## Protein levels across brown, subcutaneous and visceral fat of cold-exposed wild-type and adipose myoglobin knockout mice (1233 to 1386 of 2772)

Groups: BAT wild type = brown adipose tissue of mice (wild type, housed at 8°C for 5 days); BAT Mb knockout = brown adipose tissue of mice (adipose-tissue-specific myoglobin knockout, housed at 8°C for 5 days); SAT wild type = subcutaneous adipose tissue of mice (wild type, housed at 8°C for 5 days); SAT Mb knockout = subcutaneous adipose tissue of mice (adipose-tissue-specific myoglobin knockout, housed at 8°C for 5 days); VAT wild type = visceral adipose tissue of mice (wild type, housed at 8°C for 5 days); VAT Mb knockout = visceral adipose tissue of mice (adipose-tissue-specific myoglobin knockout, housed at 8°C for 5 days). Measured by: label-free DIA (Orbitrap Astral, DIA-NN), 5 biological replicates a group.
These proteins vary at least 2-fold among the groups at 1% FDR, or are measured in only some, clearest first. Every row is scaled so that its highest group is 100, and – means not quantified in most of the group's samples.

| gene | protein name | BAT wild type | BAT Mb knockout | SAT wild type | SAT Mb knockout | VAT wild type | VAT Mb knockout |
| --- | --- | --- | --- | --- | --- | --- | --- |
| Nectin2 | Nectin-2 | 99 | 100 | 40 | 37 | 37 | 33 |
| Akr1c13 | Aldo-keto reductase family 1 member C13 | 25 | 27 | 51 | 65 | 96 | 100 |
| Cd163 | Scavenger receptor cysteine-rich type 1 protein M130 | 30 | 20 | 86 | 100 | 45 | 54 |
| Siglec1 | Sialoadhesin | 33 | 30 | 100 | 92 | 80 | 81 |
| Daam1 | Disheveled-associated activator of morphogenesis 1 | 39 | 50 | 87 | 97 | 100 | 96 |
| Cyp20a1 | Cytochrome P450 20A1 | 43 | 47 | 84 | 93 | 91 | 100 |
| Pfkp | ATP-dependent 6-phosphofructokinase, platelet type | 100 | 100 | 42 | 42 | 43 | 49 |
| Camk2d | Calcium/calmodulin-dependent protein kinase type II subunit delta | 38 | 38 | 88 | 96 | 93 | 100 |
| Gtpbp3 | 5-taurinomethyluridine-[tRNA] synthase subunit GTPB3, mitochondrial | 100 | 80 | 33 | 31 | 31 | 33 |
| Ddx28 | Probable ATP-dependent RNA helicase DDX28 | 87 | 100 | 30 | 27 | 27 | 26 |
| Cd63 | CD63 antigen | 22 | 24 | 61 | 54 | 87 | 100 |
| Csnk2b | Casein kinase II subunit beta | 81 | 100 | 16 | 18 | 24 | 22 |
| Usp16 | Ubiquitin carboxyl-terminal hydrolase 16 | 100 | 84 | 35 | 33 | 43 | 48 |
| Cab39l | Calcium-binding protein 39-like | 29 | 31 | 100 | 79 | 88 | 88 |
| Arpc5l | Actin-related protein 2/3 complex subunit 5-like protein | 100 | 96 | 29 | 29 | 46 | 39 |
| Aqp7 | Aquaporin-7 | 100 | 86 | 53 | 27 | 40 | 27 |
| Ecm1 | Extracellular matrix protein 1 | 36 | 33 | 89 | 94 | 96 | 100 |
| Cyp27a1 | Sterol 26-hydroxylase, mitochondrial | 82 | 100 | 27 | 29 | 29 | 26 |
| Fig4 | Polyphosphoinositide phosphatase | 41 | 38 | 100 | 99 | 93 | 95 |
| Pts | 6-pyruvoyl tetrahydrobiopterin synthase | 98 | 100 | 35 | 32 | 37 | 33 |
| Dlg1 | Disks large homolog 1 | 100 | 94 | 45 | 42 | 47 | 42 |
| Pmpcb | Mitochondrial-processing peptidase subunit beta | 100 | 99 | 46 | 46 | 42 | 40 |
| Dcaf5 | DDB1- and CUL4-associated factor 5 | 36 | 44 | 96 | 100 | 79 | 83 |
| Krit1 | Krev interaction trapped protein 1 | 38 | 37 | 99 | 90 | 91 | 100 |
| Stbd1 | Starch-binding domain-containing protein 1 | 84 | 100 | 37 | 33 | 32 | 26 |
| Snx11 | Sorting nexin-11 | 28 | 31 | 79 | 81 | 74 | 100 |
| Trmt10a | tRNA methyltransferase 10 homolog A | 100 | 96 | 25 | 30 | 31 | 22 |
| Colec12 | Collectin-12 | 30 | 22 | 34 | 44 | 90 | 100 |
| Erp29 | Endoplasmic reticulum resident protein 29 | 41 | 35 | 86 | 85 | 95 | 100 |
| Mfap5 | Microfibrillar-associated protein 5 | 23 | 16 | 100 | 70 | 69 | 64 |
| Ilk | Scaffold protein ILK | 38 | 36 | 100 | 87 | 80 | 97 |
| Aspa | Aspartoacylase | 100 | 98 | 56 | 43 | 27 | 29 |
| Dguok | Deoxyguanosine kinase, mitochondrial | 100 | 99 | 44 | 48 | 42 | 39 |
| Usp33 | Ubiquitin carboxyl-terminal hydrolase 33 | 98 | 100 | 49 | 40 | 36 | 33 |
| Rpl6 | Large ribosomal subunit protein eL6 | 93 | 100 | 26 | 33 | 34 | 49 |
| Edem3 | ER degradation-enhancing alpha-mannosidase-like protein 3 | 40 | 38 | 100 | 96 | 86 | 87 |
| Tcim | Transcriptional and immune response regulator | 100 | 99 | 41 | 20 | 26 | 16 |
| Stradb | STE20-related kinase adapter protein beta | 88 | 100 | 31 | 28 | 30 | 25 |
| Serpinb1a | Leukocyte elastase inhibitor A | 27 | 27 | 53 | 55 | 85 | 100 |
| Paqr9 | Membrane progesterone receptor epsilon | 28 | 32 | 66 | 81 | 62 | 100 |
| Hnmt | Histamine N-methyltransferase | 39 | 29 | 100 | 86 | 81 | 84 |
| Paox | Peroxisomal N(1)-acetyl-spermine/spermidine oxidase | 32 | 30 | 100 | 74 | 76 | 81 |
| Rpl19 | Large ribosomal subunit protein eL19 | 100 | 86 | 32 | 30 | 30 | 28 |
| Rac2 | Ras-related C3 botulinum toxin substrate 2 | 20 | 25 | 66 | 69 | 94 | 100 |
| Mtfmt | Methionyl-tRNA formyltransferase, mitochondrial | 100 | 100 | 36 | 32 | 30 | 27 |
| Usp19 | Ubiquitin carboxyl-terminal hydrolase 19 | 92 | 100 | 39 | 43 | 44 | 40 |
| Pycr3 | Pyrroline-5-carboxylate reductase 3 | 90 | 100 | 44 | 35 | 36 | 37 |
| Hint1 | Adenosine 5'-monophosphoramidase HINT1 | 79 | 100 | 34 | 35 | 32 | 30 |
| Cd180 | CD180 antigen | 16 | 14 | 20 | 32 | 100 | 88 |
| Prkab2 | 5'-AMP-activated protein kinase subunit beta-2 | 32 | 35 | 86 | 98 | 85 | 100 |
| Mycbp | c-Myc-binding protein | 95 | 100 | 32 | 37 | 39 | 26 |
| Get1 | Guided entry of tail-anchored proteins factor 1 | 38 | 41 | 94 | 80 | 80 | 100 |
| Map3k6 | Mitogen-activated protein kinase kinase kinase 6 | 37 | 38 | 99 | 100 | 64 | 84 |
| Pmm1 | Phosphomannomutase 1 | 98 | 100 | 44 | 49 | 35 | 37 |
| Rfk | Riboflavin kinase | 89 | 100 | 39 | 37 | 36 | 46 |
| Abcf1 | ATP-binding cassette sub-family F member 1 | 99 | 100 | 34 | 44 | 43 | 50 |
| Mettl15 | 12S rRNA N(4)-cytidine methyltransferase METTL15 | 87 | 100 | 31 | 36 | 38 | 29 |
| Ptpra | Receptor-type tyrosine-protein phosphatase alpha | 39 | 43 | 98 | 100 | 90 | 90 |
| Pik3r4 | Phosphoinositide 3-kinase regulatory subunit 4 | 42 | 38 | 88 | 84 | 92 | 100 |
| Rin2 | Ras and Rab interactor 2 | 43 | 34 | 90 | 100 | 88 | 97 |
| Vrk2 | Serine/threonine-protein kinase VRK2 | 39 | 31 | 88 | 95 | 100 | 98 |
| Gpat3 | Glycerol-3-phosphate acyltransferase 3 | 24 | 26 | 88 | 100 | 55 | 51 |
| Klhl22 | Kelch-like protein 22 | 34 | 37 | 100 | 89 | 75 | 84 |
| Palld | Palladin | 42 | 38 | 91 | 100 | 99 | 97 |
| Ppt2 | Lysosomal thioesterase PPT2 | 100 | 96 | 29 | 34 | 45 | 44 |
| Hspa2 | Heat shock-related 70 kDa protein 2 | 43 | 40 | 95 | 88 | 100 | 93 |
| Mlxipl | Carbohydrate-responsive element-binding protein | 100 | 89 | 35 | 42 | 35 | 37 |
| Mtmr6 | Phosphatidylinositol-3,5-bisphosphate 3-phosphatase MTMR6 | 34 | 34 | 90 | 100 | 78 | 84 |
| Mcf2l | Guanine nucleotide exchange factor DBS | 90 | 100 | 38 | 37 | 45 | 34 |
| Rpl10 | Large ribosomal subunit protein uL16 | 99 | 100 | 27 | 31 | 27 | 36 |
| Ptpmt1 | Phosphatidylglycerophosphatase and protein-tyrosine phosphatase 1 | 100 | 93 | 45 | 40 | 40 | 44 |
| Plgrkt | Plasminogen receptor (KT) | 30 | 31 | 69 | 74 | 62 | 100 |
| Lims1 | LIM and senescent cell antigen-like-containing domain protein 1 | 25 | 30 | 75 | 74 | 62 | 100 |
| Mthfd2l | Bifunctional methylenetetrahydrofolate dehydrogenase/cyclohydrolase 2, mitochondrial | 94 | 100 | 39 | 25 | 28 | 24 |
| Plod3 | Multifunctional procollagen lysine hydroxylase and glycosyltransferase LH3 | 39 | 37 | 91 | 99 | 87 | 100 |
| Notch2 | Neurogenic locus notch homolog protein 2 | 46 | 36 | 89 | 100 | 94 | 95 |
| Trim16 | Tripartite motif-containing protein 16 | 35 | 33 | 100 | 99 | 83 | 90 |
| Gstm2 | Glutathione S-transferase Mu 2 | 35 | 35 | 77 | 83 | 100 | 96 |
| Card19 | Caspase recruitment domain-containing protein 19 | 100 | 100 | 40 | 35 | 34 | 39 |
| Pi4ka | Phosphatidylinositol 4-kinase alpha | 42 | 49 | 100 | 95 | 87 | 100 |
| Armt1 | Damage-control phosphatase ARMT1 | 99 | 100 | 43 | 43 | 38 | 41 |
| Tnfaip8 | Tumor necrosis factor alpha-induced protein 8 | 39 | 31 | 86 | 80 | 94 | 100 |
| Hars2 | Histidine--tRNA ligase, mitochondrial | 100 | 92 | 36 | 37 | 39 | 37 |
| Cidec | Lipid transferase CIDEC | 25 | 29 | 57 | 62 | 75 | 100 |
| Map1a | Microtubule-associated protein 1A | 28 | 24 | 72 | 84 | 100 | 99 |
| Emilin2 | EMILIN-2 | 21 | 21 | 100 | 77 | 64 | 57 |
| Gstm1 | Glutathione S-transferase Mu 1 | 28 | 26 | 45 | 48 | 100 | 80 |
| Ipo8 | Importin-8 | 35 | 40 | 100 | 89 | 90 | 90 |
| Gar1 | H/ACA ribonucleoprotein complex subunit 1 | 98 | 100 | 42 | 37 | 40 | 35 |
| Rsl1d1 | Ribosomal L1 domain-containing protein 1 | 97 | 100 | 33 | 28 | 40 | 33 |
| Slc36a2 | Proton-coupled amino acid transporter 2 | 95 | 100 | 39 | 44 | 25 | 30 |
| Ace | Angiotensin-converting enzyme | 25 | 22 | 64 | 73 | 88 | 100 |
| Map2k6 | Dual specificity mitogen-activated protein kinase kinase 6 | 35 | 34 | 74 | 100 | 79 | 84 |
| Itgam | Integrin alpha-M | 26 | 23 | 43 | 51 | 94 | 100 |
| Plin1 | Perilipin-1 | 88 | 100 | 67 | 51 | 34 | 39 |
| Nes | Nestin | 98 | 100 | 30 | 35 | 31 | 27 |
| Ptrh1 | Probable peptidyl-tRNA hydrolase | 95 | 100 | 30 | 41 | 37 | 35 |
| Dynlt1 | Dynein light chain Tctex-type 1 | 32 | 39 | 56 | 70 | 81 | 100 |
| Tmem94 | Transmembrane protein 94 | 100 | 79 | 39 | 46 | 37 | 30 |
| Cbr2 | Carbonyl reductase [NADPH] 2 | 37 | 31 | 100 | 99 | 68 | 88 |
| Spryd4 | SPRY domain-containing protein 4 | 100 | 99 | 44 | 45 | 42 | 42 |
| Ptpn6 | Tyrosine-protein phosphatase non-receptor type 6 | 15 | 16 | 27 | 33 | 100 | 88 |
| Cmas | N-acylneuraminate cytidylyltransferase | 36 | 35 | 100 | 92 | 82 | 91 |
| Psmb8 | Proteasome subunit beta type-8 | 41 | 39 | 100 | 85 | 93 | 90 |
| Prkca | Protein kinase C alpha type | 38 | 35 | 100 | 95 | 88 | 87 |
| Tsc22d4 | TSC22 domain family protein 4 | 42 | 41 | 100 | 90 | 87 | 79 |
| Drosha | Ribonuclease 3 | 100 | 98 | 14 | 24 | 25 | 20 |
| Gdap2 | Ganglioside-induced differentiation-associated protein 2 | 37 | 39 | 95 | 100 | 96 | 100 |
| Hps5 | BLOC-2 complex member HPS5 | 38 | 41 | 87 | 96 | 80 | 100 |
| Naxe | NAD(P)H-hydrate epimerase | 94 | 100 | 42 | 46 | 41 | 36 |
| Slc16a10 | Monocarboxylate transporter 10 | 35 | 26 | 99 | 78 | 92 | 100 |
| Plcg2 | 1-phosphatidylinositol 4,5-bisphosphate phosphodiesterase gamma-2 | 26 | 29 | 53 | 57 | 100 | 73 |
| Hps6 | BLOC-2 complex member HPS6 | 39 | 37 | 100 | 89 | 79 | 85 |
| Myo1g | Unconventional myosin-Ig | 23 | 28 | 48 | 56 | 100 | 95 |
| Nrp2 | Neuropilin-2 | 100 | 96 | 34 | 34 | 38 | 40 |
| Gfer | FAD-linked sulfhydryl oxidase ALR | 100 | 86 | 36 | 40 | 38 | 44 |
| Ggps1 | Geranylgeranyl pyrophosphate synthase | 40 | 35 | 100 | 79 | 88 | 88 |
| Ybx3 | Y-box-binding protein 3 | 84 | 100 | 35 | 40 | 26 | 23 |
| Cnbp | CCHC-type zinc finger nucleic acid binding protein | 100 | 89 | 33 | 40 | 50 | 58 |
| Rpl37a | Large ribosomal subunit protein eL43 | 89 | 100 | 38 | 27 | 23 | 31 |
| Abca1 | Phospholipid-transporting ATPase ABCA1 | 46 | 42 | 82 | 86 | 93 | 100 |
| Snx7 | Sorting nexin-7 | 37 | 36 | 79 | 100 | 84 | 87 |
| Ufm1 | Ubiquitin-fold modifier 1 | 33 | 37 | 91 | 90 | 100 | 84 |
| Tln1 | Talin-1 | 43 | 44 | 91 | 84 | 88 | 100 |
| Nexn | Nexilin | 25 | 21 | 100 | 94 | 47 | 51 |
| Sord | Sorbitol dehydrogenase | 33 | 29 | 100 | 92 | 87 | 76 |
| Glb1 | Beta-galactosidase | 36 | 39 | 79 | 84 | 100 | 92 |
| Fkbp9 | Peptidyl-prolyl cis-trans isomerase FKBP9 | 33 | 33 | 100 | 86 | 69 | 78 |
| Appl2 | DCC-interacting protein 13-beta | 43 | 41 | 100 | 93 | 88 | 82 |
| Rsu1 | Ras suppressor protein 1 | 42 | 39 | 90 | 78 | 91 | 100 |
| Gng5 | Guanine nucleotide-binding protein G(I)/G(S)/G(O) subunit gamma-5 | 34 | 25 | 100 | 81 | 77 | 85 |
| Rrm2b | Ribonucleoside-diphosphate reductase subunit M2 B | 33 | 31 | 100 | 89 | 75 | 61 |
| Pigu | GPI-anchor transamidase component PIGU | 33 | 43 | 100 | 91 | 80 | 84 |
| Dtna | Dystrobrevin alpha | 28 | 24 | 100 | 86 | 87 | 66 |
| Cyld | Ubiquitin carboxyl-terminal hydrolase CYLD | 37 | 37 | 100 | 98 | 81 | 82 |
| Uck1 | Uridine-cytidine kinase 1 | 100 | 90 | 52 | 46 | 44 | 40 |
| Hsp90ab1 | Heat shock protein HSP 90-beta | 100 | 97 | 43 | 45 | 55 | 47 |
| Rtn2 | Reticulon-2 | 12 | 10 | 94 | 94 | 74 | 100 |
| Rassf2 | Ras association domain-containing protein 2 | 30 | 27 | 55 | 67 | 91 | 100 |
| Tmem238 | Transmembrane protein 238 | 100 | 96 | 42 | 27 | 31 | 28 |
| Anpep | Aminopeptidase N | 30 | 28 | 76 | 83 | 96 | 100 |
| Acin1 | Apoptotic chromatin condensation inducer in the nucleus | 94 | 100 | 48 | 48 | 52 | 45 |
| Nckap1l | Nck-associated protein 1-like | 23 | 21 | 39 | 55 | 85 | 100 |
| Mlx | Max-like protein X | 100 | 97 | 29 | 41 | 35 | 43 |
| Cavin1 | Caveolae-associated protein 1 | 36 | 37 | 100 | 92 | 91 | 91 |
| Cnrip1 | CB1 cannabinoid receptor-interacting protein 1 | 31 | 36 | 74 | 80 | 77 | 100 |
| Gpx3 | Glutathione peroxidase 3 | 28 | 26 | 96 | 84 | 100 | 91 |
| Pld2 | Phospholipase D2 | 37 | 44 | 100 | 94 | 82 | 88 |
| Nsun6 | tRNA (cytosine(72)-C(5))-methyltransferase NSUN6 | 43 | 41 | 97 | 100 | 78 | 89 |
| Hsp90aa1 | Heat shock protein HSP 90-alpha | 98 | 100 | 43 | 43 | 53 | 45 |
| Trpm7 | Transient receptor potential cation channel subfamily M member 7 | 46 | 36 | 95 | 100 | 76 | 90 |
| Fcgr2 | Low affinity immunoglobulin gamma Fc region receptor II | 32 | 29 | 100 | 89 | 64 | 93 |
| Nt5dc1 | 5'-nucleotidase domain-containing protein 1 | 100 | 92 | 41 | 42 | 39 | 47 |
| Leng1 | Leukocyte receptor cluster member 1 homolog | 100 | 98 | 43 | 25 | 39 | 34 |